Plasma sphingolipids in Ldlr-/- mice fed cis or trans unsaturated high-fat diets, with or without myriocin

Male and female LDL-receptor-deficient mice, a standard model of diet-induced atherosclerosis, were fed 60% high-fat diets for 16 weeks. The fat came either from lard and olive oil (cis monounsaturated) or from partially hydrogenated vegetable oil (rich in trans fatty acids). Half of each diet group also received myriocin in the food. Myriocin inhibits serine palmitoyltransferase, the first and rate-limiting enzyme of sphingolipid synthesis, and plasma sphingolipids were measured by targeted LC-MS/MS.

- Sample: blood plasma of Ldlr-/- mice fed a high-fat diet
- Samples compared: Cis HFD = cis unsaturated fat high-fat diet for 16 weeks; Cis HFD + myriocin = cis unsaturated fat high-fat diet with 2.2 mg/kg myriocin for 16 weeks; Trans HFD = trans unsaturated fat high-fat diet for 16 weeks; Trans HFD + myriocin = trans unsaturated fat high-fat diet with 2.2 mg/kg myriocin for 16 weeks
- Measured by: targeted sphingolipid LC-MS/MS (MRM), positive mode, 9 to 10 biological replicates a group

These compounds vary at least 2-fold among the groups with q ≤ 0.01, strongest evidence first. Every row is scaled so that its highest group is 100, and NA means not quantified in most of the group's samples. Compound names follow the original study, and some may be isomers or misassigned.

- Cer 18:0;O2/24:0 | Cis HFD = 67, Cis HFD + myriocin = 7, Trans HFD = 100, Trans HFD + myriocin = 10
- Cer 18:0;O2/23:0 | Cis HFD = 77, Cis HFD + myriocin = 7, Trans HFD = 100, Trans HFD + myriocin = 10
- Cer 18:1;O2/22:1 | Cis HFD = 24, Cis HFD + myriocin = 4, Trans HFD = 100, Trans HFD + myriocin = 19
- Cer 18:0;O2/22:0 | Cis HFD = 63, Cis HFD + myriocin = 8, Trans HFD = 100, Trans HFD + myriocin = 12
- SM 38:3;O2 | Cis HFD = 6, Cis HFD + myriocin = 8, Trans HFD = 50, Trans HFD + myriocin = 100
- Cer 18:0;O/22:1 | Cis HFD = 24, Cis HFD + myriocin = 6, Trans HFD = 100, Trans HFD + myriocin = 44
- Cer 18:0;O2/22:1 | Cis HFD = 49, Cis HFD + myriocin = 11, Trans HFD = 100, Trans HFD + myriocin = 22
- Cer 18:0;O/23:0 | Cis HFD = 69, Cis HFD + myriocin = 11, Trans HFD = 100, Trans HFD + myriocin = 16
- Cer 18:1;O2/24:1 | Cis HFD = 100, Cis HFD + myriocin = 25, Trans HFD = 78, Trans HFD + myriocin = 17
- Cer 18:1;O2/25:0 | Cis HFD = 89, Cis HFD + myriocin = 17, Trans HFD = 100, Trans HFD + myriocin = 13
- Cer 18:1;O2/23:0 | Cis HFD = 90, Cis HFD + myriocin = 17, Trans HFD = 100, Trans HFD + myriocin = 16
- Cer 18:0;O/24:0 | Cis HFD = 84, Cis HFD + myriocin = 17, Trans HFD = 100, Trans HFD + myriocin = 20
- Cer 18:1;O2/24:0 | Cis HFD = 77, Cis HFD + myriocin = 19, Trans HFD = 100, Trans HFD + myriocin = 21
- Cer 18:1;O2/22:0 | Cis HFD = 85, Cis HFD + myriocin = 21, Trans HFD = 100, Trans HFD + myriocin = 24
- Cer 18:1;O2/16:1 | Cis HFD = 100, Cis HFD + myriocin = 23, Trans HFD = 85, Trans HFD + myriocin = 21
- SM 36:1;O2 | Cis HFD = 72, Cis HFD + myriocin = 100, Trans HFD = 22, Trans HFD + myriocin = 24
- Cer 18:1;O2/16:0 | Cis HFD = 100, Cis HFD + myriocin = 33, Trans HFD = 86, Trans HFD + myriocin = 22
- SM 36:2;O2 | Cis HFD = 31, Cis HFD + myriocin = 34, Trans HFD = 87, Trans HFD + myriocin = 100
- SM 32:1;O2 | Cis HFD = 100, Cis HFD + myriocin = 64, Trans HFD = 78, Trans HFD + myriocin = 42

Most ceramides and dihydroceramides (the 18:0;O2 species), especially those with very-long acyl chains, reach their highest levels on the trans-fat diet, though the 16:0, 16:1 and 24:1 ceramides are highest on the cis diet; all fall sharply in both myriocin groups. The 1-deoxydihydroceramides (18:0;O backbone), which form when serine palmitoyltransferase uses alanine, follow the same pattern. Sphingomyelins respond less uniformly, and two are highest in the trans-fat plus myriocin group; plasma sphingolipids ride on lipoproteins, so differences in lipoprotein levels in these hyperlipidemic mice also shape the profile.